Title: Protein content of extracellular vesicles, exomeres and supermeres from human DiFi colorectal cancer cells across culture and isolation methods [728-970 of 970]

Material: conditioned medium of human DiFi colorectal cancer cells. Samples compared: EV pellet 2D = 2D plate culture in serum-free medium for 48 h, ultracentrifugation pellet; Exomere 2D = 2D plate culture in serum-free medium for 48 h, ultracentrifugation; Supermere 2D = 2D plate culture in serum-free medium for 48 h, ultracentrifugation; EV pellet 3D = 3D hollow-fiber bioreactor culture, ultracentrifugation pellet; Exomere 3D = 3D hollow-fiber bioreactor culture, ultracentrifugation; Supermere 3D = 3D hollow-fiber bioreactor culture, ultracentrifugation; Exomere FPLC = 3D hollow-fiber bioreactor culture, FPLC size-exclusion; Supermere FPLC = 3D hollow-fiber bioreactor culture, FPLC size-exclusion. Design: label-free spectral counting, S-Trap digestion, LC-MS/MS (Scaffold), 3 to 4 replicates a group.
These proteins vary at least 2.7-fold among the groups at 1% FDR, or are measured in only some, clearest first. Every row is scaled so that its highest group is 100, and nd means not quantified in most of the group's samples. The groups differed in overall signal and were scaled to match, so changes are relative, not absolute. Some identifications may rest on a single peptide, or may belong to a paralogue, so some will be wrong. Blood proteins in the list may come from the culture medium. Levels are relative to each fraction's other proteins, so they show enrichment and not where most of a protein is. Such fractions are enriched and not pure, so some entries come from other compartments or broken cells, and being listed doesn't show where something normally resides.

gene name	protein id	protein name	EV pellet 2D	Exomere 2D	Supermere 2D	EV pellet 3D	Exomere 3D	Supermere 3D	Exomere FPLC	Supermere FPLC
RPL12	P30050	Large ribosomal subunit protein uL11	53	49	35	69	68	46	100	nd
EIF3E	P60228	Eukaryotic translation initiation factor 3 subunit E	86	100	24	72	100	nd	72	nd
GNB1	P62873	Guanine nucleotide-binding protein G(I)/G(S)/G(T) subunit beta-1	100	12	nd	30	nd	nd	16	nd
PSMD5	Q16401	26S proteasome non-ATPase regulatory subunit 5	100	81	18	77	25	nd	78	nd
PAPSS1	O43252	Bifunctional 3'-phosphoadenosine 5'-phosphosulfate synthase 1	100	57	36	54	19	nd	nd	nd
ARPC3	O15145	Actin-related protein 2/3 complex subunit 3	37	100	32	36	71	26	26	17
RPL9	P32969	Large ribosomal subunit protein uL6	72	12	nd	100	20	nd	27	nd
HPRT1	P00492	Hypoxanthine-guanine phosphoribosyltransferase	33	37	43	53	65	91	67	100
LY75	O60449	Lymphocyte antigen 75	44	100	64	7	97	56	50	42
CARS1	P49589	Cysteine--tRNA ligase, cytoplasmic	nd	43	46	30	100	82	45	58
ACTR1A	P61163	Alpha-centractin	100	52	31	74	42	12	61	nd
DNAJA1	P31689	DnaJ homolog subfamily A member 1	100	53	21	42	nd	nd	16	nd
TGFBI	Q15582	Transforming growth factor-beta-induced protein ig-h3	45	66	100	28	64	62	56	100
SEMA4B	Q9NPR2	Semaphorin-4B	nd	21	55	30	63	89	nd	100
NPEPL1	Q8NDH3	Probable aminopeptidase NPEPL1	nd	36	45	57	100	80	57	59
PSMC2	P35998	26S proteasome regulatory subunit 7	100	58	nd	63	29	nd	35	nd
EIF3A	Q14152	Eukaryotic translation initiation factor 3 subunit A	90	98	25	69	75	nd	100	nd
SYNCRIP	O60506	Heterogeneous nuclear ribonucleoprotein Q	44	48	100	65	89	60	22	62
H3C15	Q71DI3	Histone H3.2	47	42	25	41	28	11	100	25
UBA2	Q9UBT2	SUMO-activating enzyme subunit 2	93	100	69	77	73	52	56	14
CLIP1	P30622	CAP-Gly domain-containing linker protein 1	nd	nd	nd	nd	nd	16	100	nd
RPL6	Q02878	Large ribosomal subunit protein eL6	85	12	19	100	nd	nd	52	nd
RPLP0	P05388	Large ribosomal subunit protein uL10	94	100	64	47	55	65	88	24
DDX5	P17844	Probable ATP-dependent RNA helicase DDX5	100	29	17	32	nd	nd	nd	nd
PREP	P48147	Prolyl endopeptidase	27	78	92	57	81	92	34	100
PGM2L1	Q6PCE3	Glucose 1,6-bisphosphate synthase	100	84	80	42	37	37	25	66
DSC2	Q02487	Desmocollin-2	9	38	100	21	44	89	nd	78
CPNE1	Q99829	Copine-1	100	28	15	26	nd	nd	nd	nd
FBP1	P09467	Fructose-1,6-bisphosphatase 1	nd	100	95	49	71	29	38	24
CTBP2	P56545	C-terminal-binding protein 2	100	41	17	46	nd	nd	16	nd
CD82	P27701	CD82 antigen	100	6	nd	9	nd	nd	nd	nd
PPA1	Q15181	Inorganic pyrophosphatase	76	64	100	72	30	58	27	35
ALDH1A1	P00352	Aldehyde dehydrogenase 1A1	27	61	35	96	75	56	100	32
CDH17	Q12864	Cadherin-17	10	15	53	16	22	100	13	56
RPL8	P62917	Large ribosomal subunit protein uL2	49	nd	nd	100	nd	nd	24	nd
SORD	Q00796	Sorbitol dehydrogenase	43	95	61	100	65	41	75	23
TPT1	P13693	Translationally-controlled tumor protein	23	15	66	24	nd	47	nd	100
PPP2R1A	P30153	Serine/threonine-protein phosphatase 2A 65 kDa regulatory subunit A alpha isoform	100	98	71	83	80	41	41	25
EPHB4	P54760	Ephrin type-B receptor 4	100	nd	36	14	nd	59	nd	80
PABPC1	P11940	Polyadenylate-binding protein 1	12	46	48	11	65	56	100	48
CCT3	P49368	T-complex protein 1 subunit gamma	83	77	42	100	30	nd	89	nd
DDAH2	O95865	Putative hydrolase DDAH2	nd	nd	nd	21	nd	41	nd	100
EIF2S1	P05198	Eukaryotic translation initiation factor 2 subunit 1	100	63	70	28	nd	nd	nd	23
LARS1	Q9P2J5	Leucine--tRNA ligase, cytoplasmic	100	18	nd	80	nd	nd	29	nd
LTBP4	Q8N2S1	Latent-transforming growth factor beta-binding protein 4	nd	19	59	nd	6	64	100	51
SERPINB6	P35237	Serpin B6	nd	nd	37	27	37	100	29	100
G6PD	P11413	Glucose-6-phosphate 1-dehydrogenase	87	75	78	45	91	90	32	100
CLSTN3	Q9BQT9	Calsyntenin-3	nd	59	100	19	57	95	30	44
GALNS	P34059	N-acetylgalactosamine-6-sulfatase	nd	29	37	nd	53	65	nd	100
SLC1A4	P43007	Neutral amino acid transporter A	100	nd	nd	13	nd	nd	13	nd
BSG	P35613	Basigin	100	nd	nd	33	nd	nd	10	8
TSKU	Q8WUA8	Tsukushi	100	28	14	nd	nd	nd	nd	nd
NECTIN1	Q15223	Nectin-1	nd	nd	23	nd	nd	90	nd	100
SRSF1	Q07955	Serine/arginine-rich splicing factor 1	100	34	72	21	nd	nd	nd	nd
GPS1	Q13098	COP9 signalosome complex subunit 1	43	100	12	34	75	nd	40	nd
LAMP1	P11279	Lysosome-associated membrane glycoprotein 1	73	34	25	61	66	100	83	73
NOTCH1	P46531	Neurogenic locus notch homolog protein 1	100	21	16	28	22	20	59	nd
EIF3D	O15371	Eukaryotic translation initiation factor 3 subunit D	94	91	19	73	98	nd	100	nd
ADAM9	Q13443	Disintegrin and metalloproteinase domain-containing protein 9	100	11	19	22	nd	nd	10	nd
LRP5	O75197	Low-density lipoprotein receptor-related protein 5	100	11	nd	nd	nd	nd	nd	nd
CMAS	Q8NFW8	N-acylneuraminate cytidylyltransferase	100	74	14	25	nd	nd	nd	nd
PGK1	P00558	Phosphoglycerate kinase 1	23	37	48	61	63	97	50	100
ADSS2	P30520	Adenylosuccinate synthetase isozyme 2	29	43	57	94	76	80	68	100
EIF3B	P55884	Eukaryotic translation initiation factor 3 subunit B	78	86	86	60	100	26	92	nd
TRIP11	Q15643	Thyroid receptor-interacting protein 11	nd	nd	11	nd	nd	15	100	12
LAMA2	P24043	Laminin subunit alpha-2	nd	100	nd	nd	nd	nd	15	nd
TM9SF2	Q99805	Transmembrane 9 superfamily member 2	100	nd	nd	22	nd	nd	nd	nd
ITGA2	P17301	Integrin alpha-2	100	nd	nd	22	nd	nd	7	nd
TOP1	P11387	DNA topoisomerase 1	100	92	18	57	52	nd	nd	nd
RNF213	Q63HN8	E3 ubiquitin-protein ligase RNF213	52	nd	nd	100	nd	nd	16	nd
SMPDL3B	Q92485	Acid sphingomyelinase-like phosphodiesterase 3b	100	nd	nd	nd	nd	nd	nd	8
TNPO2	O14787	Transportin-2	49	58	27	100	45	nd	44	nd
PFDN6	O15212	Prefoldin subunit 6	nd	24	31	8	100	62	nd	57
CORO1B	Q9BR76	Coronin-1B	56	68	100	59	40	63	26	43
RAP2B	P61225	Ras-related protein Rap-2b	100	nd	nd	14	nd	nd	nd	nd
SLC16A1	P53985	Monocarboxylate transporter 1	100	nd	nd	35	nd	nd	16	nd
PLOD2	O00469	Procollagen-lysine,2-oxoglutarate 5-dioxygenase 2	nd	nd	nd	21	100	17	83	20
ANXA3	P12429	Annexin A3	100	nd	27	51	nd	15	nd	76
VPS26A	O75436	Vacuolar protein sorting-associated protein 26A	31	100	89	55	49	20	39	65
WDR1	O75083	WD repeat-containing protein 1	65	59	70	100	53	50	89	34
CAP1	Q01518	Adenylyl cyclase-associated protein 1	29	42	45	25	81	100	55	97
XRN2	Q9H0D6	5'-3' exoribonuclease 2	25	89	100	nd	42	30	nd	35
COPE	O14579	Coatomer subunit epsilon	54	54	99	59	24	43	21	100
VBP1	P61758	Prefoldin subunit 3	27	62	70	59	92	100	71	93
PFKP	Q01813	ATP-dependent 6-phosphofructokinase, platelet type	43	nd	nd	100	55	nd	63	nd
KLK10	O43240	Kallikrein-10	19	42	100	nd	nd	nd	nd	nd
PSMC1	P62191	26S proteasome regulatory subunit 4	100	48	nd	57	30	nd	22	nd
EIF3H	O15372	Eukaryotic translation initiation factor 3 subunit H	71	100	27	55	68	nd	54	nd
PSMB9	P28065	Proteasome subunit beta type-9	20	33	nd	20	100	nd	65	nd
ALDH2	P05091	Aldehyde dehydrogenase, mitochondrial	82	100	20	87	20	nd	nd	nd
NUP205	Q92621	Nuclear pore complex protein Nup205	100	20	nd	nd	nd	nd	nd	nd
CD109	Q6YHK3	CD109 antigen	nd	nd	nd	nd	100	42	22	37
SNRPD1	P62314	Small nuclear ribonucleoprotein Sm D1	82	100	81	79	88	59	55	32
PCK2	Q16822	Phosphoenolpyruvate carboxykinase [GTP], mitochondrial	30	nd	nd	100	9	nd	39	nd
DSG2	Q14126	Desmoglein-2	44	26	93	35	22	100	nd	97
RUVBL2	Q9Y230	RuvB-like 2	100	61	nd	56	25	nd	67	nd
DPYSL2	Q16555	Dihydropyrimidinase-related protein 2	34	50	40	59	100	56	36	73
EIF3F	O00303	Eukaryotic translation initiation factor 3 subunit F	79	84	29	67	83	nd	100	nd
BCAT2	O15382	Branched-chain-amino-acid aminotransferase, mitochondrial	nd	nd	29	16	45	75	nd	100
ACTR2	P61160	Actin-related protein 2	88	100	39	70	73	35	55	24
H1-4	P10412	Histone H1.4	100	75	nd	100	29	nd	40	nd
NQO1	P15559	NAD(P)H dehydrogenase [quinone] 1	100	36	22	15	12	46	nd	75
ADSL	P30566	Adenylosuccinate lyase	51	94	41	100	38	nd	56	nd
HSP90AA1	P07900	Heat shock protein HSP 90-alpha	37	48	64	36	48	54	100	35
ACTBL2	Q562R1	Beta-actin-like protein 2	100	59	32	86	44	44	67	28
EPHB3	P54753	Ephrin type-B receptor 3	100	nd	14	nd	nd	43	nd	46
RAB1B	Q9H0U4	Ras-related protein Rab-1B	100	45	nd	57	35	35	nd	20
CDC42	P60953	Cell division control protein 42 homolog	100	38	28	77	37	45	37	27
TP53I3	Q53FA7	Quinone oxidoreductase PIG3	nd	nd	22	nd	38	57	nd	100
ACTL6A	O96019	Actin-like protein 6A	100	42	58	48	nd	nd	26	nd
MTAP	Q13126	S-methyl-5'-thioadenosine phosphorylase	26	32	62	100	41	24	74	31
CAPZA1	P52907	F-actin-capping protein subunit alpha-1	27	53	63	50	77	100	28	77
AP1M1	Q9BXS5	AP-1 complex subunit mu-1	nd	100	40	26	43	nd	nd	nd
SRC	P12931	Proto-oncogene tyrosine-protein kinase Src	100	nd	11	32	nd	nd	nd	nd
FKBP9	O95302	Peptidyl-prolyl cis-trans isomerase FKBP9	nd	nd	28	nd	nd	66	nd	100
IPO9	Q96P70	Importin-9	23	100	93	34	88	37	28	37
NADSYN1	Q6IA69	Glutamine-dependent NAD(+) synthetase	20	100	45	84	37	nd	55	nd
NAMPT	P43490	Nicotinamide phosphoribosyltransferase	54	79	73	58	100	88	30	81
EML2	O95834	Echinoderm microtubule-associated protein-like 2	nd	20	67	100	65	89	38	70
TTYH3	Q9C0H2	Protein tweety homolog 3	100	20	nd	27	nd	nd	38	nd
CUL4A	Q13619	Cullin-4A	100	87	34	58	48	nd	39	nd
EEF1A1	P68104	Elongation factor 1-alpha 1	100	74	83	86	54	56	58	25
RAC1	P63000	Ras-related C3 botulinum toxin substrate 1	100	20	26	31	29	40	33	39
MCM5	P33992	DNA replication licensing factor MCM5	100	32	nd	nd	nd	nd	nd	nd
BTD	P43251	Biotinidase	nd	nd	28	nd	28	85	nd	100
PSME4	Q14997	Proteasome activator complex subunit 4	100	53	nd	8	35	nd	nd	nd
HNRNPR	O43390	Heterogeneous nuclear ribonucleoprotein R	51	49	100	66	40	33	34	46
CPOX	P36551	Oxygen-dependent coproporphyrinogen-III oxidase, mitochondrial	nd	26	53	34	89	100	27	96
PPP1CB	P62140	Serine/threonine-protein phosphatase PP1-beta catalytic subunit	100	nd	29	66	nd	43	92	36
PLAA	Q9Y263	Phospholipase A-2-activating protein	64	46	26	100	nd	nd	32	nd
DLG1	Q12959	Disks large homolog 1	100	nd	26	nd	nd	nd	nd	18
PRSS22	Q9GZN4	Brain-specific serine protease 4	36	37	100	nd	nd	18	nd	20
SLC44A1	Q8WWI5	Choline transporter-like protein 1	100	nd	nd	39	nd	nd	19	nd
ADH5	P11766	Alcohol dehydrogenase class-3	100	65	43	83	54	57	20	52
NOP58	Q9Y2X3	Nucleolar protein 58	100	50	nd	31	nd	nd	nd	nd
ASS1	P00966	Argininosuccinate synthase	100	55	24	54	83	53	47	49
PPP1CC	P36873	Serine/threonine-protein phosphatase PP1-gamma catalytic subunit	100	46	nd	54	nd	nd	nd	31
SEMA4D	Q92854	Semaphorin-4D	nd	35	91	nd	76	100	40	64
CPSF1	Q10570	Cleavage and polyadenylation specificity factor subunit 1	100	38	nd	nd	nd	nd	nd	nd
POLR2A	P24928	DNA-directed RNA polymerase II subunit RPB1	100	82	nd	30	nd	nd	nd	nd
CYRIB	Q9NUQ9	CYFIP-related Rac1 interactor B	42	nd	69	16	nd	41	nd	100
PFKM	P08237	ATP-dependent 6-phosphofructokinase, muscle type	65	18	nd	100	nd	nd	25	nd
COPS2	P61201	COP9 signalosome complex subunit 2	49	100	nd	41	54	nd	59	nd
NRDC	O43847	Nardilysin	nd	100	80	nd	79	31	nd	54
CLDN1	O95832	Claudin-1	100	nd	nd	28	nd	nd	19	nd
PPP1CA	P62136	Serine/threonine-protein phosphatase PP1-alpha catalytic subunit	100	52	35	65	37	45	65	35
RCC2	Q9P258	Protein RCC2	100	82	72	32	55	35	35	51
CUL4B	Q13620	Cullin-4B	41	100	32	64	44	nd	36	nd
YBX1	P67809	Y-box-binding protein 1	24	79	42	71	41	100	nd	53
CEACAM7	Q14002	Cell adhesion molecule CEACAM7	nd	nd	nd	30	51	77	100	40
HNRNPD	Q14103	Heterogeneous nuclear ribonucleoprotein D0	63	87	100	49	42	42	55	30
VIL1	P09327	Villin-1	74	94	100	82	82	72	30	58
SLC12A2	P55011	Solute carrier family 12 member 2	100	nd	nd	58	nd	nd	41	nd
PPP5C	P53041	Serine/threonine-protein phosphatase 5	39	85	100	56	59	50	29	65
ARPC1B	O15143	Actin-related protein 2/3 complex subunit 1B	65	100	46	54	60	55	57	30
UPF1	Q92900	Regulator of nonsense transcripts 1	89	100	75	70	34	nd	44	nd
GPHN	Q9NQX3	Gephyrin	nd	53	40	31	100	75	63	74
ITGA3	P26006	Integrin alpha-3	100	nd	nd	10	nd	nd	nd	nd
SLC44A2	Q8IWA5	Choline transporter-like protein 2	100	nd	nd	27	nd	nd	18	nd
CFL1	P23528	Cofilin-1	61	49	71	85	61	64	100	27
NRCAM	Q92823	Neuronal cell adhesion molecule	nd	15	100	nd	nd	nd	nd	nd
COPS4	Q9BT78	COP9 signalosome complex subunit 4	28	100	nd	29	73	nd	40	nd
MACC1	Q6ZN28	Metastasis-associated in colon cancer protein 1	100	nd	nd	69	32	nd	27	nd
GNE	Q9Y223	Bifunctional UDP-N-acetylglucosamine 2-epimerase/N-acetylmannosamine kinase	100	37	nd	21	nd	nd	nd	nd
TSPAN14	Q8NG11	Tetraspanin-14	100	17	nd	20	nd	nd	nd	nd
GNB2	P62879	Guanine nucleotide-binding protein G(I)/G(S)/G(T) subunit beta-2	100	nd	nd	29	nd	nd	nd	nd
VAV3	Q9UKW4	Guanine nucleotide exchange factor VAV3	100	nd	nd	26	nd	nd	nd	nd
RAB5C	P51148	Ras-related protein Rab-5C	100	nd	nd	23	nd	nd	nd	nd
UBE2N	P61088	Ubiquitin-conjugating enzyme E2 N	19	nd	47	26	nd	32	nd	100
CRYL1	Q9Y2S2	Lambda-crystallin homolog	41	48	58	100	51	61	49	28
HNRNPF	P52597	Heterogeneous nuclear ribonucleoprotein F	83	67	100	28	nd	27	nd	70
ITGB5	P18084	Integrin beta-5	100	nd	nd	24	nd	nd	nd	nd
EPHB1	P54762	Ephrin type-B receptor 1	100	nd	18	nd	nd	nd	nd	nd
MINK1	Q8N4C8	Misshapen-like kinase 1	100	nd	nd	13	nd	nd	nd	nd
RPS15	P62841	Small ribosomal subunit protein uS19	28	nd	nd	100	18	nd	22	nd
GLOD4	Q9HC38	Glyoxalase domain-containing protein 4	nd	nd	51	nd	nd	74	nd	100
PSMD14	O00487	26S proteasome non-ATPase regulatory subunit 14	100	57	nd	60	28	nd	47	nd
MYO1C	O00159	Unconventional myosin-Ic	100	nd	nd	22	nd	nd	nd	nd
DCPS	Q96C86	m7GpppX diphosphatase	44	66	74	35	49	77	nd	100
ITGAV	P06756	Integrin alpha-V	100	nd	nd	25	nd	nd	19	nd
CUL1	Q13616	Cullin-1	33	100	42	39	31	nd	29	nd
THOP1	P52888	Thimet oligopeptidase	58	43	42	36	57	80	nd	100
PSMC4	P43686	26S proteasome regulatory subunit 6B	95	41	nd	100	40	nd	83	nd
AP1G2	O75843	AP-1 complex subunit gamma-like 2	nd	100	26	nd	nd	nd	nd	nd
MANBA	O00462	Beta-mannosidase	nd	42	35	nd	100	94	nd	100
ADAM17	P78536	Disintegrin and metalloproteinase domain-containing protein 17	100	37	25	nd	nd	nd	nd	nd
EIF3M	Q7L2H7	Eukaryotic translation initiation factor 3 subunit M	63	100	41	54	67	nd	87	nd
PRSS23	O95084	Serine protease 23	100	31	nd	nd	nd	nd	nd	nd
CA9	Q16790	Carbonic anhydrase 9	nd	nd	nd	nd	nd	84	44	100
RAB35	Q15286	Ras-related protein Rab-35	100	nd	nd	42	nd	nd	48	nd
GNAI2	P04899	Guanine nucleotide-binding protein G(i) subunit alpha-2	100	nd	nd	25	nd	nd	nd	nd
H6PD	O95479	GDH/6PGL endoplasmic bifunctional protein	nd	68	47	nd	67	34	nd	100
RNASET2	O00584	Ribonuclease T2	nd	nd	86	nd	nd	61	nd	100
PGLS	O95336	6-phosphogluconolactonase	nd	nd	43	nd	nd	nd	nd	100
LIPG	Q9Y5X9	Endothelial lipase	100	41	nd	nd	nd	nd	nd	nd
PSAP	P07602	Prosaposin	nd	63	68	38	90	100	40	59
EFNB1	P98172	Ephrin-B1	87	nd	42	22	nd	50	nd	100
GALNT1	Q10472	Polypeptide N-acetylgalactosaminyltransferase 1	nd	nd	nd	nd	nd	69	41	100
PSMD12	O00232	26S proteasome non-ATPase regulatory subunit 12	100	50	nd	62	54	nd	93	nd
GNPDA2	Q8TDQ7	Glucosamine-6-phosphate deaminase 2	nd	52	nd	nd	100	78	nd	88
CLDN7	O95471	Claudin-7	100	nd	nd	57	nd	nd	31	nd
GNAI3	P08754	Guanine nucleotide-binding protein G(i) subunit alpha-3	100	nd	nd	34	nd	nd	nd	nd
PRPS1	P60891	Ribose-phosphate pyrophosphokinase 1	98	63	nd	100	38	nd	nd	nd
XPO4	Q9C0E2	Exportin-4	100	46	nd	54	nd	nd	nd	nd
NRP1	O14786	Neuropilin-1	nd	nd	nd	nd	63	100	89	49
PABPC4	Q13310	Polyadenylate-binding protein 4	nd	53	52	nd	65	63	100	42
P4HA1	P13674	Prolyl 4-hydroxylase subunit alpha-1	nd	nd	nd	38	54	100	81	42
AMACR	Q9UHK6	Alpha-methylacyl-CoA racemase	nd	40	100	88	44	57	61	48
PSMD11	O00231	26S proteasome non-ATPase regulatory subunit 11	100	50	nd	67	48	nd	54	nd
ATP1B1	P05026	Sodium/potassium-transporting ATPase subunit beta-1	100	nd	nd	35	nd	nd	nd	nd
RHOC	P08134	Rho-related GTP-binding protein RhoC	100	nd	nd	83	49	nd	nd	nd
ATRN	O75882	Attractin	nd	85	61	nd	100	68	nd	59
EFNB2	P52799	Ephrin-B2	100	nd	29	nd	nd	48	nd	41
GSPT1	P15170	Eukaryotic peptide chain release factor GTP-binding subunit ERF3A	92	99	91	100	74	49	78	nd
DERA	Q9Y315	Deoxyribose-phosphate aldolase	100	74	nd	69	nd	nd	76	nd
STAG1	Q8WVM7	Cohesin subunit SA-1	nd	68	100	nd	nd	nd	nd	nd
PNPO	Q9NVS9	Pyridoxine-5'-phosphate oxidase	nd	nd	52	nd	nd	69	nd	100
PCDH19	Q8TAB3	Protocadherin-19	28	66	100	nd	nd	nd	nd	nd
MEP1A	Q16819	Meprin A subunit alpha	nd	nd	nd	54	68	nd	100	nd
SERPINI1	Q99574	Neuroserpin	nd	45	100	nd	nd	nd	nd	nd
CAPN2	P17655	Calpain-2 catalytic subunit	nd	nd	nd	84	96	100	56	88
GALM	Q96C23	Galactose mutarotase	nd	nd	65	nd	nd	88	nd	100
KL	Q9UEF7	Klotho	100	57	47	nd	nd	nd	nd	nd
ATP6AP2	O75787	Renin receptor	51	51	100	nd	nd	nd	nd	nd
ARRB1	P49407	Beta-arrestin-1	100	66	58	nd	nd	nd	nd	nd
AKR1C1	Q04828	Aldo-keto reductase family 1 member C1	48	nd	nd	71	54	78	72	100
LFNG	Q8NES3	Beta-1,3-N-acetylglucosaminyltransferase lunatic fringe	100	92	59	nd	nd	nd	nd	nd
ARF5	P84085	ADP-ribosylation factor 5	100	nd	nd	93	nd	nd	91	nd
VWA2	Q5GFL6	von Willebrand factor A domain-containing protein 2	91	100	82	nd	nd	nd	nd	nd
PARP4	Q9UKK3	Protein mono-ADP-ribosyltransferase PARP4	93	nd	nd	100	nd	nd	88	nd
GBA1	P04062	Lysosomal acid glucosylceramidase	100	96	92	nd	nd	nd	nd	nd
SHC1	P29353	SHC-transforming protein 1	100	nd	nd	nd	nd	nd	nd	nd
PTPRA	P18433	Receptor-type tyrosine-protein phosphatase alpha	100	nd	nd	nd	nd	nd	nd	nd
RAP1A	P62834	Ras-related protein Rap-1A	100	nd	nd	nd	nd	nd	nd	nd
MVB12B	Q9H7P6	Multivesicular body subunit 12B	100	nd	nd	nd	nd	nd	nd	nd
VPS28	Q9UK41	Vacuolar protein sorting-associated protein 28 homolog	100	nd	nd	nd	nd	nd	nd	nd
CEMIP2	Q9UHN6	Cell surface hyaluronidase CEMIP2	100	nd	nd	nd	nd	nd	nd	nd
RAP2C	Q9Y3L5	Ras-related protein Rap-2c	100	nd	nd	nd	nd	nd	nd	nd
ANXA11	P50995	Annexin A11	100	nd	nd	nd	nd	nd	nd	nd
VPS37B	Q9H9H4	Vacuolar protein sorting-associated protein 37B	100	nd	nd	nd	nd	nd	nd	nd
PKP2	Q99959	Plakophilin-2	100	nd	nd	nd	nd	nd	nd	nd
H2BC12	O60814	Histone H2B type 1-K	nd	nd	nd	nd	nd	nd	100	nd
TNIK	Q9UKE5	TRAF2 and NCK-interacting protein kinase	100	nd	nd	nd	nd	nd	nd	nd